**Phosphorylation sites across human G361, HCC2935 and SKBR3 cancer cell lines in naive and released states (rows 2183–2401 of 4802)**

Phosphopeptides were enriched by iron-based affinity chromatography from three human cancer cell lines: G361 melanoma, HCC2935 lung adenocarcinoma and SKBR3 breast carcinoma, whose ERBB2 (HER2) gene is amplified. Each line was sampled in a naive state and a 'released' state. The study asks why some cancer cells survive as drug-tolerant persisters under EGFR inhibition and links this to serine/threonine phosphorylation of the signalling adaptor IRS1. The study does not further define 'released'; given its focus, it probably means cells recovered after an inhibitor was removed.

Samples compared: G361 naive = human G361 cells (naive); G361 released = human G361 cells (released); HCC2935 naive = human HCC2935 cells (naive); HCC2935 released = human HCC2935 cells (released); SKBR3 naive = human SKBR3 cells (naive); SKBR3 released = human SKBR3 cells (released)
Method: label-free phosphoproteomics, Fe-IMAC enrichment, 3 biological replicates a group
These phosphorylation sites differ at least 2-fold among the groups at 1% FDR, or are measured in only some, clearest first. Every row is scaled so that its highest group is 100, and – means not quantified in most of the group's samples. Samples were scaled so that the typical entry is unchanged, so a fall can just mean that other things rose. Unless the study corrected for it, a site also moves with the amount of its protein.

| gene name | residue | accession | protein name | G361 naive | G361 released | HCC2935 naive | HCC2935 released | SKBR3 naive | SKBR3 released |
| --- | --- | --- | --- | --- | --- | --- | --- | --- | --- |
| PPHLN1 | S121 | Q8NEY8 | Periphilin-1 | 78 | 100 | 28 | 25 | 35 | 25 |
| LUC7L2 | S384 | Q9Y383 | Putative RNA-binding protein Luc7-like 2 | 72 | 100 | 21 | – | 26 | 29 |
| DCLK1 | S352 | O15075 | Serine/threonine-protein kinase DCLK1 | 100 | 93 | 27 | 29 | – | – |
| ARFGAP1 | S361 | Q8N6T3 | ADP-ribosylation factor GTPase-activating protein 1 | 14 | – | – | – | – | 100 |
| AHNAK | S177 | Q09666 | Neuroblast differentiation-associated protein AHNAK | 43 | 39 | 98 | 100 | 78 | 81 |
| TRIP10 | S299 | Q15642 | Cdc42-interacting protein 4 | 58 | 51 | 82 | 100 | 32 | 29 |
| CLIP1 | T287 | P30622 | CAP-Gly domain-containing linker protein 1 | 35 | 30 | 100 | 94 | 68 | 73 |
| HIVEP1 | S571 | P15822 | Zinc finger protein 40 | 35 | 24 | 66 | 68 | 100 | 88 |
| ADGRL2 | S1430 | O95490 | Adhesion G protein-coupled receptor L2 | – | – | 22 | – | 66 | 100 |
| SEPTIN8 | S10 | Q92599 | Septin-8 | 14 | – | 100 | – | – | – |
| FLNB | S2107 | O75369 | Filamin-B | – | – | 22 | 36 | 45 | 100 |
| MAP1B | S614 | P46821 | Microtubule-associated protein 1B | 29 | 17 | 82 | 100 | – | – |
| CHD3 | S713 | Q12873 | Chromodomain-helicase-DNA-binding protein 3 | – | 51 | 100 | – | 20 | 21 |
| FARP1 | S889 | Q9Y4F1 | FERM, ARHGEF and pleckstrin domain-containing protein 1 | 100 | – | 93 | 85 | 22 | 19 |
| NDE1 | S211 | Q9NXR1 | Nuclear distribution protein nudE homolog 1 | – | – | – | 100 | 17 | 93 |
| ZYX | S267 | Q15942 | Zyxin | 38 | 33 | 66 | 82 | 100 | 87 |
| DPYSL2 | T509 | Q16555 | Dihydropyrimidinase-related protein 2 | 100 | 95 | 30 | 34 | – | – |
| ARFGEF2 | S227 | Q9Y6D5 | Brefeldin A-inhibited guanine nucleotide-exchange protein 2 | 33 | 46 | 30 | 36 | 95 | 100 |
| SAC3D1 | S402 | A6NKF1 | SAC3 domain-containing protein 1 | 46 | 38 | 27 | – | 81 | 100 |
| ABI1 | S222 | Q8IZP0 | Abl interactor 1 | – | – | 17 | 20 | 47 | 100 |
| CDC42EP4 | S105 | Q9H3Q1 | Cdc42 effector protein 4 | 33 | 24 | 21 | 23 | 100 | 87 |
| MAP1A | S1172 | P78559 | Microtubule-associated protein 1A | 100 | 94 | – | 21 | – | – |
| GPATCH8 | S1081 | Q9UKJ3 | G patch domain-containing protein 8 | 93 | 100 | 58 | 46 | 25 | 32 |
| BAIAP2L2 | S478 | Q6UXY1 | BAR/IMD domain-containing adapter protein 2-like 2 | 100 | 49 | – | – | 12 | 82 |
| EPS8L2 | S240 | Q9H6S3 | Epidermal growth factor receptor kinase substrate 8-like protein 2 | – | – | 28 | 13 | 72 | 100 |
| RRP15 | T104 | Q9Y3B9 | RRP15-like protein | 26 | 15 | – | – | 100 | – |
| KIF21A | S1212 | Q7Z4S6 | Kinesin-like protein KIF21A | 48 | 49 | 55 | 30 | 100 | 90 |
| MRTFA | S454 | Q969V6 | Myocardin-related transcription factor A | – | 19 | 100 | – | – | 51 |
| C6orf132 | S275 | Q5T0Z8 | Uncharacterized protein C6orf132 | – | – | 94 | 100 | 29 | 40 |
| ZDHHC5 | S415 | Q9C0B5 | Palmitoyltransferase ZDHHC5 | 22 | 20 | – | – | 61 | 100 |
| MDH1 | S241 | P40925 | Malate dehydrogenase, cytoplasmic | 54 | 49 | 38 | 37 | 100 | 93 |
| KIAA1671 | T1226 | Q9BY89 | Uncharacterized protein KIAA1671 | – | – | 100 | 97 | 42 | 28 |
| DOT1L | S1246 | Q8TEK3 | Histone-lysine N-methyltransferase, H3 lysine-79 specific | 84 | 100 | 27 | 39 | 85 | 76 |
| KRTCAP2 | T124 | Q8N6L1 | Dolichyl-diphosphooligosaccharide--protein glycosyltransferase subunit KCP2 | 30 | 30 | 84 | 75 | 53 | 100 |
| KCTD10 | S23 | Q9H3F6 | BTB/POZ domain-containing adapter for CUL3-mediated RhoA degradation protein 3 | – | – | 25 | – | 76 | 100 |
| AHNAK2 | S1583 | Q8IVF2 | Protein AHNAK2 | 27 | 18 | 99 | 100 | – | – |
| AP1M1 | T152 | Q9BXS5 | AP-1 complex subunit mu-1 | 100 | 67 | 36 | – | 18 | 36 |
| CEP170B | S1135 | Q9Y4F5 | Centrosomal protein of 170 kDa protein B | 34 | 38 | 96 | 100 | 37 | 46 |
| RGPD5/RGPD8 | S21 | Q99666 | RANBP2-like and GRIP domain-containing protein 5/6 | 100 | 84 | 22 | – | – | – |
| PKP2 | S183 | Q99959 | Plakophilin-2 | – | – | 54 | 100 | 15 | 15 |
| TBC1D5 | S554 | Q92609 | TBC1 domain family member 5 | – | 100 | 19 | – | 40 | 31 |
| MAGED2 | T72 | Q9UNF1 | Melanoma-associated antigen D2 | 100 | 94 | 25 | 32 | 32 | 18 |
| KIAA1671 | S1366 | Q9BY89 | Uncharacterized protein KIAA1671 | 41 | 35 | 92 | 100 | 31 | 23 |
| SEC61A1 | S408 | P61619 | Protein transport protein Sec61 subunit alpha isoform 1 | 92 | 100 | 22 | – | 22 | – |
| ARHGEF18 | S1291 | Q6ZSZ5 | Rho guanine nucleotide exchange factor 18 | 60 | 58 | 88 | 100 | 35 | 40 |
| USP16 | S415 | Q9Y5T5 | Ubiquitin carboxyl-terminal hydrolase 16 | 92 | 76 | 40 | 24 | 75 | 100 |
| MAP1S | S546 | Q66K74 | Microtubule-associated protein 1S | 80 | 100 | 17 | – | – | – |
| FOXO3 | S294 | O43524 | Forkhead box protein O3 | 32 | 29 | 100 | 88 | – | 41 |
| CENPF | S1654 | P49454 | Centromere protein F | 38 | 31 | 67 | 43 | 100 | 94 |
| UBE2J1 | S251 | Q9Y385 | Ubiquitin-conjugating enzyme E2 J1 | 16 | 21 | 85 | 72 | 100 | 80 |
| RRP15 | S11 | Q9Y3B9 | RRP15-like protein | 22 | – | 36 | – | – | 100 |
| PDLIM2 | S129 | Q96JY6 | PDZ and LIM domain protein 2 | – | – | 22 | 24 | 67 | 100 |
| FLNB | S2465 | O75369 | Filamin-B | – | – | 32 | 30 | 81 | 100 |
| CENPT | S47 | Q96BT3 | Centromere protein T | 32 | 29 | 100 | – | 50 | 61 |
| CHD3 | S1605 | Q12873 | Chromodomain-helicase-DNA-binding protein 3 | 70 | 54 | 100 | 84 | 23 | 27 |
| EPS15 | S485 | P42566 | Epidermal growth factor receptor substrate 15 | – | 18 | – | – | 100 | – |
| EIF4B | S283 | P23588 | Eukaryotic translation initiation factor 4B | 39 | 42 | 24 | 22 | 83 | 100 |
| LRRFIP1 | S16 | Q32MZ4 | Leucine-rich repeat flightless-interacting protein 1 | 25 | – | 100 | 83 | 84 | 83 |
| SYVN1 | S613 | Q86TM6 | E3 ubiquitin-protein ligase synoviolin | 30 | 34 | 64 | 59 | 100 | 79 |
| STK10 | T952 | O94804 | Serine/threonine-protein kinase 10 | 100 | – | 25 | 32 | 76 | 70 |
| SET | S7 | Q01105 | Protein SET | 37 | 48 | 18 | 18 | 74 | 100 |
| ARHGEF7/ARHGEF6 | S703 | Q14155 | Rho guanine nucleotide exchange factor 7 | 31 | 24 | 62 | 63 | 100 | 91 |
| DENND4C | S703 | Q5VZ89 | DENN domain-containing protein 4C | 28 | 25 | – | – | 100 | 78 |
| KLC2 | S610 | Q9H0B6 | Kinesin light chain 2 | 30 | 29 | 84 | 100 | 65 | 55 |
| STRN3 | S229 | Q13033 | Striatin-3 | 37 | 30 | 100 | 78 | 89 | 61 |
| FAM234A | S21 | Q9H0X4 | Protein FAM234A | 24 | 14 | 50 | 100 | 19 | 14 |
| MBOAT7 | S285 | Q96N66 | Membrane-bound acylglycerophosphatidylinositol O-acyltransferase MBOAT7 | 34 | 26 | 100 | 96 | – | 47 |
| KMT2A | S532 | Q03164 | Histone-lysine N-methyltransferase 2A | 31 | 31 | 76 | 100 | 64 | 57 |
| SLC16A3 | S436 | O15427 | Monocarboxylate transporter 4 | – | – | 32 | 42 | 100 | 60 |
| PHACTR4 | S176 | Q8IZ21 | Phosphatase and actin regulator 4 | 33 | 29 | 78 | 100 | 63 | 55 |
| DICER1 | S1160 | Q9UPY3 | Endoribonuclease Dicer | 17 | – | 96 | 100 | – | 29 |
| PHLDB1 | S520 | Q86UU1 | Pleckstrin homology-like domain family B member 1 | 71 | 78 | 65 | 100 | 27 | – |
| HDAC7 | S181 | Q8WUI4 | Histone deacetylase 7 | 51 | 60 | 100 | 74 | 23 | 19 |
| AHNAK | S2397 | Q09666 | Neuroblast differentiation-associated protein AHNAK | 25 | 15 | 100 | 29 | 77 | 54 |
| MYO18A | S1998 and/or S2002 | Q92614 | Unconventional myosin-XVIIIa | – | 28 | 16 | – | 100 | – |
| PRKRA | S18 | O75569 | Interferon-inducible double-stranded RNA-dependent protein kinase activator A | 33 | 21 | 53 | 100 | 27 | 26 |
| TRIM16 | T55 | O95361 | Tripartite motif-containing protein 16 | – | – | 100 | 88 | 21 | 18 |
| WRNIP1 | S75 | Q96S55 | ATPase WRNIP1 | 54 | 57 | 86 | 100 | 38 | 38 |
| TOP2A | S1377 | P11388 | DNA topoisomerase 2-alpha | 41 | 36 | 52 | 40 | 100 | 86 |
| COIL | T303 | P38432 | Coilin | 96 | 100 | 87 | 58 | 33 | 55 |
| NUP153 | S320 | P49790 | Nuclear pore complex protein Nup153 | 33 | 34 | 67 | – | 93 | 100 |
| BRIP1 | S1237 | Q9BX63 | Fanconi anemia group J protein | – | – | 100 | 71 | 16 | – |
| TCF20 | S1005 | Q9UGU0 | Transcription factor 20 | 100 | 68 | 48 | 31 | 24 | 25 |
| ARFGEF3 | S471 | Q5TH69 | Brefeldin A-inhibited guanine nucleotide-exchange protein 3 | 14 | – | 40 | – | 100 | – |
| THRAP3 | S408 | Q9Y2W1 | Thyroid hormone receptor-associated protein 3 | 73 | 100 | 29 | 15 | 50 | 42 |
| USP9X | S2547 | Q93008 | Ubiquitin carboxyl-terminal hydrolase 9X | 27 | – | 71 | 100 | 38 | 30 |
| BAG6 | S1117 | P46379 | Large proline-rich protein BAG6 | 53 | 42 | 91 | 100 | 29 | 26 |
| PHRF1 | S1360 | Q9P1Y6 | PHD and RING finger domain-containing protein 1 | 100 | 89 | 36 | – | 20 | 29 |
| MED15 | T603 | Q96RN5 | Mediator of RNA polymerase II transcription subunit 15 | – | 100 | – | – | 17 | – |
| ZBTB10 | T745 | Q96DT7 | Zinc finger and BTB domain-containing protein 10 | 16 | – | – | – | 94 | 100 |
| PKM | S249 | P14618 | Pyruvate kinase PKM | 14 | 14 | 48 | 78 | 100 | 92 |
| NRBP1 | S2 | Q9UHY1 | Nuclear receptor-binding protein | 96 | 96 | 100 | 86 | 34 | 43 |
| PTPN13 | S240 | Q12923 | Tyrosine-protein phosphatase non-receptor type 13 | 99 | 100 | 34 | – | 40 | 32 |
| GTF3C2 | S167 | Q8WUA4 | General transcription factor 3C polypeptide 2 | 100 | 97 | 64 | 55 | 32 | 42 |
| ARID1B | S1625 | Q8NFD5 | AT-rich interactive domain-containing protein 1B | 95 | 100 | 30 | 30 | – | – |
| NECTIN1 | S422 | Q15223 | Nectin-1 | 19 | 16 | 34 | 37 | 89 | 100 |
| RSF1 | S1345 | Q96T23 | Remodeling and spacing factor 1 | 100 | 89 | 66 | 69 | 46 | 33 |
| ZNF609 | S413 | O15014 | Zinc finger protein 609 | 84 | 88 | 25 | – | 100 | 63 |
| TCP11L1 | S55 | Q9NUJ3 | T-complex protein 11-like protein 1 | 34 | 29 | 35 | 54 | 59 | 100 |
| MTMR3 | S633 | Q13615 | Phosphatidylinositol-3,5-bisphosphate 3-phosphatase MTMR3 | 33 | 29 | 100 | 81 | 57 | 73 |
| SIPA1L3 | S1175 | O60292 | Signal-induced proliferation-associated 1-like protein 3 | – | – | – | 100 | 29 | 37 |
| ID4 | S5 | P47928 | DNA-binding protein inhibitor ID-4 | – | – | 100 | – | – | 26 |
| EIF4EBP1 | T70 | Q13541 | Eukaryotic translation initiation factor 4E-binding protein 1 | 100 | 45 | 26 | 37 | 19 | 72 |
| CHD1 | S1677 | O14646 | Chromodomain-helicase-DNA-binding protein 1 | 96 | 100 | 29 | 40 | 26 | 26 |
| SSRP1 | S659 | Q08945 | FACT complex subunit SSRP1 | 34 | 36 | 100 | 68 | 99 | 85 |
| MARCKSL1 | S104 | P49006 | MARCKS-related protein | 100 | 74 | 49 | 25 | 36 | 62 |
| MPHOSPH8 | S403 | Q99549 | M-phase phosphoprotein 8 | 100 | 92 | 34 | 41 | 56 | 58 |
| MSH6 | S41 | P52701 | DNA mismatch repair protein Msh6 | 82 | 100 | – | – | 18 | 19 |
| LEMD2 | S138 | Q8NC56 | LEM domain-containing protein 2 | 22 | 15 | 77 | 100 | 19 | 28 |
| NUMA1 | T2000 | Q14980 | Nuclear mitotic apparatus protein 1 | 43 | 36 | 93 | 67 | 89 | 100 |
| PUM1 | S709 | Q14671 | Pumilio homolog 1 | 44 | 32 | 32 | 41 | 86 | 100 |
| GTF3C4 | S611 | Q9UKN8 | General transcription factor 3C polypeptide 4 | 92 | 100 | – | 55 | 32 | 35 |
| RRBP1 | S615 | Q9P2E9 | Ribosome-binding protein 1 | 38 | 32 | 24 | – | 100 | 75 |
| S100A16 | S27 | Q96FQ6 | Protein S100-A16 | – | – | 24 | – | 39 | 100 |
| PAICS | S27 | P22234 | Bifunctional phosphoribosylaminoimidazole carboxylase/phosphoribosylaminoimidazole succinocarboxamide synthetase | 34 | 26 | 52 | 45 | 100 | 57 |
| CEP170B | S969 | Q9Y4F5 | Centrosomal protein of 170 kDa protein B | 50 | 46 | 85 | 100 | 29 | 19 |
| MAP4 | S825 | P27816 | Microtubule-associated protein 4 | 100 | 85 | 57 | 52 | 36 | 29 |
| TANC1 | S63 | Q9C0D5 | Protein TANC1 | 76 | 77 | 100 | 96 | 24 | 29 |
| CHD4 | S1531 | Q14839 | Chromodomain-helicase-DNA-binding protein 4 | 100 | 94 | 18 | 20 | 43 | 38 |
| MID1 | S96 | O15344 | E3 ubiquitin-protein ligase Midline-1 | 16 | 17 | 100 | 93 | 20 | 17 |
| LSM12 | T75 | Q3MHD2 | Protein LSM12 | 85 | 73 | 80 | 100 | 33 | 33 |
| TP53BP1 | S294 | Q12888 | TP53-binding protein 1 | 100 | 94 | 52 | 85 | 36 | 22 |
| TERF1 | S367 | P54274 | Telomeric repeat-binding factor 1 | – | 16 | 22 | – | 100 | – |
| MAP7 | S293 | Q14244 | Ensconsin | – | – | 38 | 27 | 100 | – |
| RSL1D1 | S413 | O76021 | Ribosomal L1 domain-containing protein 1 | 41 | 28 | 44 | 42 | – | 100 |
| HSPB1 | S15 | P04792 | Heat shock protein beta-1 | 34 | 28 | 24 | 40 | 100 | 72 |
| IRF6 | S47 | O14896 | Interferon regulatory factor 6 | – | – | 100 | 92 | 21 | 26 |
| WDR13 | S74 | Q9H1Z4 | WD repeat-containing protein 13 | – | – | 98 | 100 | 43 | 67 |
| GPATCH8 | S1009 | Q9UKJ3 | G patch domain-containing protein 8 | – | 100 | 36 | 43 | 20 | – |
| TBC1D2 | S920 | Q9BYX2 | TBC1 domain family member 2A | – | – | – | 100 | 23 | – |
| SYMPK | S1259 | Q92797 | Symplekin | 100 | 87 | 90 | 71 | 52 | 20 |
| AUTS2 | S1198 | Q8WXX7 | Autism susceptibility gene 2 protein | – | – | 100 | 82 | – | 23 |
| RIOX1 | S109 | Q9H6W3 | Ribosomal oxygenase 1 | 34 | 27 | 69 | 40 | 99 | 100 |
| TSC22D4 | T211 | Q9Y3Q8 | TSC22 domain family protein 4 | 100 | 80 | 53 | 45 | 38 | 23 |
| FHL2 | S238 | Q14192 | Four and a half LIM domains protein 2 | – | – | – | 100 | – | 24 |
| CCNL1 | S352 | Q9UK58 | Cyclin-L1 | 100 | 79 | 62 | 72 | 37 | 46 |
| CBFA2T2 | S33 | O43439 | Protein CBFA2T2 | 87 | 100 | 36 | 45 | 26 | – |
| STRIP2 | S318 | Q9ULQ0 | Striatin-interacting protein 2 | 40 | 43 | 98 | 100 | – | – |
| SCRIB | S1448 | Q14160 | Protein scribble homolog | 73 | 100 | 47 | 36 | 28 | 29 |
| ADRM1 | S405 | Q16186 | Proteasomal ubiquitin receptor ADRM1 | 61 | 72 | 31 | 35 | 73 | 100 |
| BAZ2A | S1783 | Q9UIF9 | Bromodomain adjacent to zinc finger domain protein 2A | 41 | 37 | 24 | 34 | 79 | 100 |
| LDB1 | S302 | Q86U70 | LIM domain-binding protein 1 | 89 | 79 | 32 | 28 | 76 | 100 |
| G6PD | S8 | P11413 | Glucose-6-phosphate 1-dehydrogenase | – | – | 25 | 28 | 100 | 72 |
| HSF1 | S307 | Q00613 | Heat shock factor protein 1 | 100 | 84 | 30 | 29 | 41 | 36 |
| ACLY | S481 | P53396 | ATP-citrate synthase | 55 | 48 | 30 | 30 | 85 | 100 |
| EGLN1 | S125 | Q9GZT9 | Egl nine homolog 1 | 49 | 54 | 31 | 30 | 90 | 100 |
| EPB41L3 | S460 | Q9Y2J2 | Band 4.1-like protein 3 | 48 | 32 | 87 | 100 | – | – |
| CD2AP | S510 | Q9Y5K6 | CD2-associated protein | 22 | 22 | 100 | 69 | 28 | 24 |
| PLEKHG3 | S614 | A1L390 | Pleckstrin homology domain-containing family G member 3 | – | 21 | 39 | 32 | 65 | 100 |
| CDC6 | S45 | Q99741 | Cell division control protein 6 homolog | – | – | 22 | 18 | – | 100 |
| TNS4 | S350 | Q8IZW8 | Tensin-4 | – | – | 52 | 100 | 23 | – |
| NASP | S451 | P49321 | Nuclear autoantigenic sperm protein | – | – | 80 | 100 | 21 | 7 |
| SPTAN1 | S1217 | Q13813 | Spectrin alpha chain, non-erythrocytic 1 | 36 | 25 | 80 | 100 | 42 | 28 |
| SETD2 | S624 | Q9BYW2 | Histone-lysine N-methyltransferase SETD2 | 100 | 99 | 38 | 39 | 49 | 57 |
| ARHGEF5 | S983 | Q12774 | Rho guanine nucleotide exchange factor 5 | – | – | 100 | 79 | 28 | 28 |
| TCOF1 | S906 | Q13428 | Treacle protein | 46 | 43 | 38 | 40 | 100 | 97 |
| LLGL2 | S847 | Q6P1M3 | LLGL scribble cell polarity complex component 2 | – | – | – | 27 | – | 100 |
| RSF1 | T1305 | Q96T23 | Remodeling and spacing factor 1 | 95 | 100 | 62 | 57 | 40 | 40 |
| ANKZF1 | S398 | Q9H8Y5 | tRNA endonuclease ANKZF1 | 69 | 77 | 27 | 35 | 100 | 88 |
| MTCL1 | S1808 | Q9Y4B5 | Microtubule cross-linking factor 1 | 100 | 83 | 68 | – | – | 28 |
| CARMIL1 | T916 | Q5VZK9 | F-actin-uncapping protein LRRC16A | – | 26 | 66 | 100 | – | – |
| RTKN | S543 | Q9BST9 | Rhotekin | – | 26 | 93 | 83 | 68 | 100 |
| DOCK5 | S1756 | Q9H7D0 | Dedicator of cytokinesis protein 5 | 25 | 38 | 99 | 100 | 61 | 46 |
| CPEB4 | S99 | Q17RY0 | Cytoplasmic polyadenylation element-binding protein 4 | 24 | – | 37 | 34 | 100 | 86 |
| PKM | S37 | P14618 | Pyruvate kinase PKM | 48 | 46 | 99 | 100 | 46 | 40 |
| CEP131 | S381 | Q9UPN4 | Centrosomal protein of 131 kDa | 18 | – | – | 100 | – | – |
| CTTN | S447 | Q14247 | Src substrate cortactin | – | 24 | 37 | 35 | 81 | 100 |
| TNK1 | S502 | Q13470 | Non-receptor tyrosine-protein kinase TNK1 | – | 15 | 100 | 69 | 43 | 56 |
| CPSF3 | T681 | Q9UKF6 | Cleavage and polyadenylation specificity factor subunit 3 | 100 | 89 | 45 | 59 | 29 | 27 |
| ERRFI1 | S251 | Q9UJM3 | ERBB receptor feedback inhibitor 1 | 34 | 31 | 75 | 66 | 100 | 71 |
| ADD1 | S465 | P35611 | Alpha-adducin | 82 | 100 | – | – | 15 | – |
| RBM12B | S710 | Q8IXT5 | RNA-binding protein 12B | 100 | 44 | 21 | 28 | – | – |
| TLE4 | S208 | Q04727 | Transducin-like enhancer protein 4 | 25 | 22 | 100 | 66 | – | – |
| MPZL1 | Y263 | O95297 | Myelin protein zero-like protein 1 | 32 | 35 | 91 | 100 | 76 | 53 |
| STX18 | S189 | Q9P2W9 | Syntaxin-18 | 27 | 40 | 98 | – | 99 | 100 |
| PPA2 | S316 | Q9H2U2 | Inorganic pyrophosphatase 2, mitochondrial | 23 | 15 | – | – | – | 100 |
| WWC3 | S1051 | Q9ULE0 | Protein WWC3 | 30 | 33 | 71 | 100 | – | – |
| PRKCA/PRKCB/PRKCG | T497 | P17252 | Protein kinase C alpha type | – | – | 86 | 100 | 18 | 22 |
| ENAH | S125 | Q8N8S7 | Protein enabled homolog | – | – | 21 | – | 79 | 100 |
| MAP1B | S1389 | P46821 | Microtubule-associated protein 1B | 13 | 37 | 100 | 94 | – | – |
| TERF2IP | S203 | Q9NYB0 | Telomeric repeat-binding factor 2-interacting protein 1 | 70 | 60 | 100 | 95 | 39 | 48 |
| ZNF367 | S310 | Q7RTV3 | Zinc finger protein 367 | 30 | 29 | 100 | – | 67 | – |
| WDR13 | S79 | Q9H1Z4 | WD repeat-containing protein 13 | 38 | 30 | 76 | – | 80 | 100 |
| ZC3H11A | S108 | O75152 | Zinc finger CCCH domain-containing protein 11A | 47 | 40 | 100 | 89 | 56 | 59 |
| MKI67 | S1815 | P46013 | Proliferation marker protein Ki-67 | 24 | 21 | – | 68 | 100 | – |
| BAZ2A | S1397 | Q9UIF9 | Bromodomain adjacent to zinc finger domain protein 2A | 90 | 88 | 39 | 33 | 100 | 98 |
| PKP2 | S155 | Q99959 | Plakophilin-2 | – | – | 64 | 100 | 15 | 10 |
| PLCH1 | S1318 | Q4KWH8 | 1-phosphatidylinositol 4,5-bisphosphate phosphodiesterase eta-1 | – | – | 27 | – | 100 | 56 |
| CARMIL1 | S880 | Q5VZK9 | F-actin-uncapping protein LRRC16A | – | – | 37 | 23 | 66 | 100 |
| PDLIM2 | S134 | Q96JY6 | PDZ and LIM domain protein 2 | – | – | 26 | 30 | 63 | 100 |
| DOCK7 | S182 | Q96N67 | Dedicator of cytokinesis protein 7 | 73 | 67 | 27 | 43 | 67 | 100 |
| DSG2 | S703 | Q14126 | Desmoglein-2 | 20 | – | – | – | – | 100 |
| HDAC7 | S486 | Q8WUI4 | Histone deacetylase 7 | 84 | 71 | 100 | – | 31 | 26 |
| ZNF106 | S641 | Q9H2Y7 | Zinc finger protein 106 | 100 | 98 | 45 | 52 | – | 35 |
| RER1 | S95 | O15258 | Protein RER1 | 52 | – | 19 | 26 | 66 | 100 |
| STK10 | S450 | O94804 | Serine/threonine-protein kinase 10 | 97 | 100 | 36 | 32 | 61 | 66 |
| RPS6KB1 | S427 | P23443 | Ribosomal protein S6 kinase beta-1 | 48 | 51 | 82 | 100 | 35 | 31 |
| LSM14A | S216 | Q8ND56 | Protein LSM14 homolog A | 44 | 44 | 100 | 84 | 35 | 51 |
| ECT2 | S861 | Q9H8V3 | Protein ECT2 | – | – | 25 | 19 | 73 | 100 |
| BCLAF1 | S578 | Q9NYF8 | Bcl-2-associated transcription factor 1 | 35 | 21 | – | – | 100 | 91 |
| AREL1 | S337 | O15033 | Apoptosis-resistant E3 ubiquitin protein ligase 1 | – | 39 | 100 | – | 41 | 22 |
| VCL | S721 | P18206 | Vinculin | 39 | 31 | 96 | 100 | 74 | 65 |
| KLC3 | S497 | Q6P597 | Kinesin light chain 3 | 20 | 23 | – | – | 100 | – |
| PUM2 | S136 | Q8TB72 | Pumilio homolog 2 | 100 | 96 | 79 | 67 | 39 | 38 |
| PTPRK | T860 | Q15262 | Receptor-type tyrosine-protein phosphatase kappa | – | 19 | – | – | – | 100 |
| TANC2 | S1579 | Q9HCD6 | Protein TANC2 | 24 | 22 | 100 | 60 | 73 | 64 |
| LPIN1 | S162 | Q14693 | Phosphatidate phosphatase LPIN1 | 91 | 100 | 87 | 75 | 30 | 32 |
| TRAFD1 | S415 | O14545 | TRAF-type zinc finger domain-containing protein 1 | 46 | 36 | 68 | 73 | 100 | 100 |
| DLGAP5 | T329 | Q15398 | Disks large-associated protein 5 | 20 | – | 100 | – | – | – |
| XRCC1 | S241 | P18887 | DNA repair protein XRCC1 | 36 | 39 | 100 | 89 | 68 | 64 |
| FNBP1L | T496 | Q5T0N5 | Formin-binding protein 1-like | 38 | 9 | 64 | – | 47 | 100 |
| SRGAP1 | T1001 | Q7Z6B7 | SLIT-ROBO Rho GTPase-activating protein 1 | 23 | – | – | – | 100 | – |
| SH3BP1/BARGIN | S175 | Q9Y3L3 | SH3 domain-binding protein 1 | – | – | 100 | 98 | – | 30 |
| VPS13D | S1042 | Q5THJ4 | Intermembrane lipid transfer protein VPS13D | 100 | 95 | – | 34 | 82 | 68 |
| PBRM1 | S1453 | Q86U86 | Protein polybromo-1 | 37 | 100 | 59 | 50 | 22 | – |
| ADCY6 | S576 | O43306 | Adenylate cyclase type 6 | 100 | 93 | 40 | 38 | 92 | 77 |
| TANC2 | S1534 | Q9HCD6 | Protein TANC2 | 34 | 26 | 100 | – | – | – |
| SLC12A7 | T973 | Q9Y666 | Solute carrier family 12 member 7 | 84 | 100 | 27 | 30 | – | – |
| TANC1 | T347 | Q9C0D5 | Protein TANC1 | 80 | – | 50 | 100 | 19 | – |